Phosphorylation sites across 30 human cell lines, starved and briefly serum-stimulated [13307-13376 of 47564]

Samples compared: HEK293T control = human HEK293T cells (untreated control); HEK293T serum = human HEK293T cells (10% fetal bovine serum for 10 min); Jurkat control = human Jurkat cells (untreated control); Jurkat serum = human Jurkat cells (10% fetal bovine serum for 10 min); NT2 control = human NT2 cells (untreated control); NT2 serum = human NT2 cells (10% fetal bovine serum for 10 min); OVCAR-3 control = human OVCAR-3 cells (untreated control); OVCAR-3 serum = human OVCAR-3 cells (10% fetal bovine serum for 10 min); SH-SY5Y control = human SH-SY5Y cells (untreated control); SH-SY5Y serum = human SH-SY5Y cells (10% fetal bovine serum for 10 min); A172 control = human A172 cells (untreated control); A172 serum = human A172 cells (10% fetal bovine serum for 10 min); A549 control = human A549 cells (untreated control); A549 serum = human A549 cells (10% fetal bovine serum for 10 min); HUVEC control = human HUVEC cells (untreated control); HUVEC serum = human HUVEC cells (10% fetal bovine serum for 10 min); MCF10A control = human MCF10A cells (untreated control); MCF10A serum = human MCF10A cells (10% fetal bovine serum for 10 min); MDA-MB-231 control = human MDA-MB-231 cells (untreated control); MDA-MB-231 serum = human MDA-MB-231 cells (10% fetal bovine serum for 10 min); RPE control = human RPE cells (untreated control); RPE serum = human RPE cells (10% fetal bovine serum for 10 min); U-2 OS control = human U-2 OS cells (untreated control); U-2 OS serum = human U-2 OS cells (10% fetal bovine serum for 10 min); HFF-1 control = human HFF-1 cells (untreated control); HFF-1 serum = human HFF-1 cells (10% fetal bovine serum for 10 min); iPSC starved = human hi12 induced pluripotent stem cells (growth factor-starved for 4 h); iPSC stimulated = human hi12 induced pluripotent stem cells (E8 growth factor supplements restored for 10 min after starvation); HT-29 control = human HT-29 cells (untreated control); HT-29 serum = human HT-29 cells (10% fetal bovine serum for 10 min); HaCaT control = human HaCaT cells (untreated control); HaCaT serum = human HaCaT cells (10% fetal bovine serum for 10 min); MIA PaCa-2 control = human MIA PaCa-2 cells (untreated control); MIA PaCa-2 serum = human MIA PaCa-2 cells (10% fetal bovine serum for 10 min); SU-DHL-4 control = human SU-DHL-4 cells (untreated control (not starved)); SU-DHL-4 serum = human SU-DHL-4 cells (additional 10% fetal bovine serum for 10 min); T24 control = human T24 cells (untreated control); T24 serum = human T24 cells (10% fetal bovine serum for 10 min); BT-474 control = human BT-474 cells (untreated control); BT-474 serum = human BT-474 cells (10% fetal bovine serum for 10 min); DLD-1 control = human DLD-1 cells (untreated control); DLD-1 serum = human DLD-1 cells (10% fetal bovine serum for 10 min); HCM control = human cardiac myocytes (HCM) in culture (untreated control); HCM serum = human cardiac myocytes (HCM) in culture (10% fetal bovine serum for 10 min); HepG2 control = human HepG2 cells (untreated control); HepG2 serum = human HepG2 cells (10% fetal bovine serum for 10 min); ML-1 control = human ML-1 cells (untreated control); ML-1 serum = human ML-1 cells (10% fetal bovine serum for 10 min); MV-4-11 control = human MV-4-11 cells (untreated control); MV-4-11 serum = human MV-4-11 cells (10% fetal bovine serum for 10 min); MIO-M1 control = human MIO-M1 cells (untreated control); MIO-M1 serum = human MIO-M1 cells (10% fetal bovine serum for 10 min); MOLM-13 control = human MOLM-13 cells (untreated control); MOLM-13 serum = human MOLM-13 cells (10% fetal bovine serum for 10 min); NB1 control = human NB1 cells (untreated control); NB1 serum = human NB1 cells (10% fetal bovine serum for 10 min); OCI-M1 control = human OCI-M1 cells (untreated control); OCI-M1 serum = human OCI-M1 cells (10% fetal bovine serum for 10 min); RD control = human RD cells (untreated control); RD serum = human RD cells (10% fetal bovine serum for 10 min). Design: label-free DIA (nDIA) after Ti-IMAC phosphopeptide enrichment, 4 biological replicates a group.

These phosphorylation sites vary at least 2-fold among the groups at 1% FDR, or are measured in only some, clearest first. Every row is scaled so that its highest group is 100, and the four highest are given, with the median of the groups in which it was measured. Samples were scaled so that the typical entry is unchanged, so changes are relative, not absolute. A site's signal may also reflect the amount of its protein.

{"symbol": "APC", "residue": "S1360", "accession": "P25054", "name": "Adenomatous polyposis coli protein", "levels": "OVCAR-3 control (100), HEK293T control (82), OVCAR-3 serum (68), A549 control (67), median of 52 (14)"}
{"symbol": "AHDC1", "residue": "S1507", "accession": "Q5TGY3", "name": "Transcription factor Gibbin", "levels": "RD control (100), RD serum (80), ML-1 control (59), HCM control (52), median of 58 (12)"}
{"symbol": "TBC1D15", "residue": "S70", "accession": "Q8TC07", "name": "TBC1 domain family member 15", "levels": "RPE serum (100), MDA-MB-231 serum (82), MCF10A control (82), ML-1 serum (81), median of 60 (17)"}
{"symbol": "MPHOSPH9", "residue": "S994", "accession": "Q99550", "name": "M-phase phosphoprotein 9", "levels": "NB1 serum (100), NB1 control (83), OCI-M1 serum (41), RD control (40), median of 54 (15)"}
{"symbol": "MCM3AP", "residue": "S538", "accession": "O60318", "name": "Germinal-center associated nuclear protein", "levels": "iPSC starved (100), iPSC stimulated (94), NT2 control (66), SU-DHL-4 control (63), median of 60 (23)"}
{"symbol": "KLC4", "residue": "S611", "accession": "Q9NSK0", "name": "Kinesin light chain 4", "levels": "HepG2 serum (100), HepG2 control (89), RPE control (70), A172 control (54), median of 42 (26)"}
{"symbol": "RPL4", "residue": "S233", "accession": "P36578", "name": "Large ribosomal subunit protein uL4", "levels": "SU-DHL-4 control (100), MV-4-11 serum (58), SU-DHL-4 serum (52), MV-4-11 control (46), median of 22 (18)"}
{"symbol": "NCL", "residue": "S619", "accession": "P19338", "name": "Nucleolin", "levels": "Jurkat serum (100), MIA PaCa-2 serum (100), MOLM-13 serum (97), MIA PaCa-2 control (90), median of 56 (21)"}
{"symbol": "ZNF445", "residue": "S150", "accession": "P59923", "name": "Zinc finger protein 445", "levels": "OCI-M1 control (100), OCI-M1 serum (91), SH-SY5Y serum (76), NB1 serum (73), median of 60 (15)"}
{"symbol": "THRAP3", "residue": "S468", "accession": "Q9Y2W1", "name": "Thyroid hormone receptor-associated protein 3", "levels": "MV-4-11 control (100), MV-4-11 serum (86), Jurkat control (39), T24 control (32), median of 60 (7)"}
{"symbol": "KIAA1671", "residue": "S366", "accession": "Q9BY89", "name": "Uncharacterized protein KIAA1671", "levels": "HaCaT control (100), BT-474 serum (72), BT-474 control (68), MDA-MB-231 control (55), median of 50 (10)"}
{"symbol": "DSP", "residue": "T61", "accession": "P15924", "name": "Desmoplakin", "levels": "HaCaT serum (100), HaCaT control (99), MCF10A serum (28), HepG2 control (27), median of 18 (8)"}
{"symbol": "RACGAP1", "residue": "S274", "accession": "Q9H0H5", "name": "Rac GTPase-activating protein 1", "levels": "HaCaT control (100), HaCaT serum (73), T24 control (70), NT2 control (69), median of 46 (27)"}
{"symbol": "SLC39A11", "residue": "S125", "accession": "Q8N1S5", "name": "Zinc transporter ZIP11", "levels": "HepG2 serum (100), HepG2 control (92), MIO-M1 serum (91), NB1 serum (90), median of 40 (13)"}
{"symbol": "TAOK2", "residue": "S9", "accession": "Q9UL54", "name": "Serine/threonine-protein kinase TAO2", "levels": "MIO-M1 serum (100), HCM serum (76), RPE serum (75), HFF-1 serum (72), median of 60 (17)"}
{"symbol": "IPO4", "residue": "S1081", "accession": "Q8TEX9", "name": "Importin-4", "levels": "Jurkat serum (100), HEK293T control (53), SH-SY5Y serum (45), OVCAR-3 control (44), median of 24 (15)"}
{"symbol": "ZEB1", "residue": "S313", "accession": "P37275", "name": "Zinc finger E-box-binding homeobox 1", "levels": "HUVEC control (100), NB1 serum (90), NB1 control (85), SH-SY5Y control (82), median of 30 (33)"}
{"symbol": "LIN54", "residue": "S310", "accession": "Q6MZP7", "name": "Protein lin-54 homolog", "levels": "HEK293T control (100), OVCAR-3 control (87), T24 control (81), Jurkat serum (79), median of 56 (43)"}
{"symbol": "LDLRAP1", "residue": "S14", "accession": "Q5SW96", "name": "Low density lipoprotein receptor adapter protein 1", "levels": "HCM control (100), NT2 control (92), BT-474 serum (88), T24 control (86), median of 54 (26)"}
{"symbol": "GRAMD1A", "residue": "T57", "accession": "Q96CP6", "name": "Protein Aster-A", "levels": "OVCAR-3 serum (100), OVCAR-3 control (93), iPSC starved (54), iPSC stimulated (53), median of 32 (17)"}
{"symbol": "UBE4B", "residue": "S1265", "accession": "O95155", "name": "Ubiquitin conjugation factor E4 B", "levels": "OVCAR-3 control (100), OCI-M1 serum (82), OVCAR-3 serum (82), OCI-M1 control (80), median of 54 (29)"}
{"symbol": "PDE7A", "residue": "S84", "accession": "Q13946", "name": "High affinity 3',5'-cyclic-AMP phosphodiesterase 7A", "levels": "MCF10A control (100), MCF10A serum (73), NB1 serum (67), NT2 control (66), median of 48 (10)"}
{"symbol": "KMT2A", "residue": "S680", "accession": "Q03164", "name": "Histone-lysine N-methyltransferase 2A", "levels": "OCI-M1 control (100), OCI-M1 serum (100), MV-4-11 serum (81), HEK293T control (79), median of 52 (19)"}
{"symbol": "CBLC", "residue": "S461", "accession": "Q9ULV8", "name": "E3 ubiquitin-protein ligase CBL-C", "levels": "HT-29 serum (100), HT-29 control (89), HaCaT serum (48), HaCaT control (48), median of 14 (14)"}
{"symbol": "MAP1B", "residue": "S541", "accession": "P46821", "name": "Microtubule-associated protein 1B", "levels": "HCM control (100), HCM serum (78), NB1 serum (74), MIO-M1 control (73), median of 38 (21)"}
{"symbol": "DCUN1D3", "residue": "S79", "accession": "Q8IWE4", "name": "DCN1-like protein 3", "levels": "HUVEC control (100), HUVEC serum (60), ML-1 control (30), SU-DHL-4 serum (30), median of 40 (7)"}
{"symbol": "AHNAK2", "residue": "S1346", "accession": "Q8IVF2", "name": "Protein AHNAK2", "levels": "HFF-1 control (100), RPE control (51), HFF-1 serum (36), T24 control (12), median of 18 (8)"}
{"symbol": "CDCA2", "residue": "S977", "accession": "Q69YH5", "name": "Cell division cycle-associated protein 2", "levels": "MIO-M1 serum (100), SU-DHL-4 control (78), SU-DHL-4 serum (56), MOLM-13 control (53), median of 60 (22)"}
{"symbol": "PRRC2A", "residue": "S1085", "accession": "P48634", "name": "Protein PRRC2A", "levels": "SU-DHL-4 serum (100), NT2 serum (86), SU-DHL-4 control (78), NT2 control (71), median of 60 (18)"}
{"symbol": "ADD3", "residue": "S673", "accession": "Q9UEY8", "name": "Gamma-adducin", "levels": "Jurkat control (100), OVCAR-3 control (88), SU-DHL-4 serum (78), OVCAR-3 serum (76), median of 46 (10)"}
{"symbol": "SRPK2", "residue": "T547", "accession": "P78362", "name": "SRSF protein kinase 2", "levels": "MIO-M1 control (100), MIO-M1 serum (95), MIA PaCa-2 control (62), MIA PaCa-2 serum (57), median of 58 (17)"}
{"symbol": "PPFIBP1", "residue": "S466", "accession": "Q86W92", "name": "Liprin-beta-1", "levels": "HCM control (100), OVCAR-3 control (94), MIO-M1 control (93), HFF-1 control (88), median of 54 (18)"}
{"symbol": "PDLIM2", "residue": "S266", "accession": "Q96JY6", "name": "PDZ and LIM domain protein 2", "levels": "HFF-1 serum (100), HFF-1 control (93), HCM serum (80), HCM control (74), median of 58 (26)"}
{"symbol": "ANKRD17", "residue": "T1577", "accession": "O75179", "name": "Ankyrin repeat domain-containing protein 17", "levels": "DLD-1 control (100), OCI-M1 control (96), iPSC starved (86), A549 control (78), median of 42 (28)"}
{"symbol": "DNAJC9", "residue": "S109", "accession": "Q8WXX5", "name": "DnaJ homolog subfamily C member 9", "levels": "HCM serum (100), HCM control (52), RPE serum (44), MIO-M1 serum (44), median of 60 (9)"}
{"symbol": "GJA1", "residue": "S369", "accession": "P17302", "name": "Gap junction alpha-1 protein", "levels": "iPSC stimulated (100), RPE control (65), iPSC starved (63), RPE serum (36), median of 18 (10)"}
{"symbol": "TRIO", "residue": "S2429", "accession": "O75962", "name": "Triple functional domain protein", "levels": "SH-SY5Y control (100), T24 control (98), T24 serum (94), HaCaT control (72), median of 50 (15)"}
{"symbol": "XRCC1", "residue": "S226", "accession": "P18887", "name": "DNA repair protein XRCC1", "levels": "iPSC starved (100), iPSC stimulated (94), NT2 control (79), A549 control (77), median of 60 (21)"}
{"symbol": "RALY", "residue": "S264", "accession": "Q9UKM9", "name": "RNA-binding protein Raly", "levels": "MIO-M1 control (100), HUVEC serum (99), MIO-M1 serum (95), OVCAR-3 control (85), median of 26 (65)"}
{"symbol": "ITPR3", "residue": "S934", "accession": "Q14573", "name": "Inositol 1,4,5-trisphosphate-gated calcium channel ITPR3", "levels": "RPE serum (100), RPE control (83), MCF10A control (80), MCF10A serum (71), median of 52 (10)"}
{"symbol": "KMT2C", "residue": "S1919", "accession": "Q8NEZ4", "name": "Histone-lysine N-methyltransferase 2C", "levels": "MIO-M1 serum (100), BT-474 serum (59), HT-29 serum (58), SU-DHL-4 control (53), median of 48 (15)"}
{"symbol": "NEXN", "residue": "S80", "accession": "Q0ZGT2", "name": "Nexilin", "levels": "T24 serum (100), RPE control (49), U-2 OS control (46), HFF-1 control (45), median of 26 (3)"}
{"symbol": "TCF12", "residue": "S67", "accession": "Q99081", "name": "Transcription factor 12", "levels": "SH-SY5Y control (100), SH-SY5Y serum (84), Jurkat control (75), Jurkat serum (71), median of 60 (22)"}
{"symbol": "BAHCC1", "residue": "S982", "accession": "Q9P281", "name": "BAH and coiled-coil domain-containing protein 1", "levels": "SH-SY5Y control (100), MV-4-11 serum (84), MV-4-11 control (76), NB1 control (44), median of 34 (8)"}
{"symbol": "MTCL1", "residue": "S1812 and/or S1814", "accession": "Q9Y4B5", "name": "Microtubule cross-linking factor 1", "levels": "A549 control (100), A549 serum (89), HCM control (86), HFF-1 control (80), median of 56 (24)"}
{"symbol": "FKBP15", "residue": "S326", "accession": "Q5T1M5", "name": "FK506-binding protein 15", "levels": "Jurkat control (100), Jurkat serum (100), T24 serum (85), A172 serum (79), median of 56 (22)"}
{"symbol": "SON", "residue": "S2097", "accession": "P18583", "name": "Protein SON", "levels": "OCI-M1 control (100), MIA PaCa-2 control (80), OCI-M1 serum (56), HepG2 control (56), median of 28 (21)"}
{"symbol": "MAP4K4", "residue": "T743", "accession": "O95819", "name": "Mitogen-activated protein kinase kinase kinase kinase 4", "levels": "HepG2 serum (100), HepG2 control (85), HCM control (56), HCM serum (45), median of 18 (15)"}
{"symbol": "NOP56", "residue": "S563", "accession": "O00567", "name": "Nucleolar protein 56", "levels": "SU-DHL-4 serum (100), HCM serum (63), HepG2 serum (55), HepG2 control (42), median of 24 (14)"}
{"symbol": "ESS2", "residue": "T450", "accession": "Q96DF8", "name": "Splicing factor ESS-2 homolog", "levels": "MV-4-11 control (100), MIA PaCa-2 serum (87), MV-4-11 serum (74), DLD-1 control (74), median of 60 (44)"}
{"symbol": "CHAF1A", "residue": "S873", "accession": "Q13111", "name": "Chromatin assembly factor 1 subunit A", "levels": "iPSC starved (100), HEK293T control (87), HEK293T serum (87), MOLM-13 control (84), median of 56 (22)"}
{"symbol": "FLII", "residue": "T409", "accession": "Q13045", "name": "Protein flightless-1 homolog", "levels": "MIO-M1 control (100), MIO-M1 serum (67), Jurkat control (61), Jurkat serum (59), median of 42 (20)"}
{"symbol": "FGD5", "residue": "S718", "accession": "Q6ZNL6", "name": "FYVE, RhoGEF and PH domain-containing protein 5", "levels": "HUVEC control (100), HUVEC serum (79), NT2 control (18), NT2 serum (17), median of 8 (5)"}
{"symbol": "PLCG2", "residue": "Y759", "accession": "P16885", "name": "1-phosphatidylinositol 4,5-bisphosphate phosphodiesterase gamma-2", "levels": "SU-DHL-4 control (100), SU-DHL-4 serum (76), MV-4-11 serum (21), MV-4-11 control (16), median of 12 (<1)"}
{"symbol": "HNRNPM", "residue": "S618", "accession": "P52272", "name": "Heterogeneous nuclear ribonucleoprotein M", "levels": "HT-29 control (100), HT-29 serum (65), HCM control (55), MV-4-11 control (51), median of 60 (15)"}
{"symbol": "RPS27L", "residue": "S78", "accession": "Q71UM5", "name": "Ribosomal protein eS27-like", "levels": "MV-4-11 serum (100), MOLM-13 control (98), MOLM-13 serum (90), MIO-M1 serum (89), median of 58 (9)"}
{"symbol": "CBX8", "residue": "S110", "accession": "Q9HC52", "name": "Chromobox protein homolog 8", "levels": "Jurkat serum (100), A549 serum (99), A549 control (96), Jurkat control (96), median of 56 (44)"}
{"symbol": "COL17A1", "residue": "S93", "accession": "Q9UMD9", "name": "Collagen alpha-1(XVII) chain", "levels": "MCF10A control (100), HaCaT control (89), MCF10A serum (74), HaCaT serum (48), median of 10 (13)"}
{"symbol": "SLTM", "residue": "S553", "accession": "Q9NWH9", "name": "SAFB-like transcription modulator", "levels": "HT-29 control (100), HT-29 serum (96), NT2 control (81), MCF10A control (78), median of 60 (50)"}
{"symbol": "CCDC9", "residue": "T381", "accession": "Q9Y3X0", "name": "Coiled-coil domain-containing protein 9", "levels": "BT-474 serum (100), BT-474 control (96), RD serum (94), RPE control (56), median of 18 (4)"}
{"symbol": "FBRS", "residue": "T428", "accession": "Q9HAH7", "name": "Probable fibrosin-1", "levels": "HEK293T control (100), HT-29 control (95), HEK293T serum (91), HT-29 serum (90), median of 60 (36)"}
{"symbol": "MEX3A", "residue": "S428", "accession": "A1L020", "name": "RNA-binding protein MEX3A", "levels": "SH-SY5Y serum (100), SH-SY5Y control (99), NB1 control (75), NT2 control (50), median of 18 (17)"}
{"symbol": "ZFHX3", "residue": "S2896", "accession": "Q15911", "name": "Zinc finger homeobox protein 3", "levels": "HepG2 control (100), A549 serum (99), HepG2 serum (99), BT-474 control (82), median of 46 (21)"}
{"symbol": "SH3BP5L", "residue": "S362", "accession": "Q7L8J4", "name": "SH3 domain-binding protein 5-like", "levels": "HFF-1 control (100), A172 serum (91), A172 control (87), HFF-1 serum (86), median of 60 (31)"}
{"symbol": "AKAP13", "residue": "T953", "accession": "Q12802", "name": "A-kinase anchor protein 13", "levels": "MCF10A control (100), MCF10A serum (87), ML-1 serum (82), ML-1 control (74), median of 60 (25)"}
{"symbol": "CDC26", "residue": "S42", "accession": "Q8NHZ8", "name": "Anaphase-promoting complex subunit CDC26", "levels": "iPSC stimulated (100), A549 control (92), U-2 OS serum (87), MDA-MB-231 control (84), median of 58 (43)"}
{"symbol": "PDS5B", "residue": "S1283", "accession": "Q9NTI5", "name": "Sister chromatid cohesion protein PDS5 homolog B", "levels": "SU-DHL-4 serum (100), SU-DHL-4 control (64), Jurkat control (58), Jurkat serum (34), median of 60 (8)"}
{"symbol": "MFSD6", "residue": "S733", "accession": "Q6ZSS7", "name": "Major facilitator superfamily domain-containing protein 6", "levels": "Jurkat serum (100), Jurkat control (82), RPE control (70), A549 control (69), median of 38 (44)"}
{"symbol": "EXOC1", "residue": "S487", "accession": "Q9NV70", "name": "Exocyst complex component 1", "levels": "HFF-1 serum (100), MIO-M1 serum (70), HUVEC serum (56), RPE serum (55), median of 44 (12)"}
{"symbol": "EPPK1", "residue": "T1543", "accession": "P58107", "name": "Epiplakin", "levels": "HT-29 serum (100), HT-29 control (85), HaCaT serum (12), BT-474 control (12), median of 14 (5)"}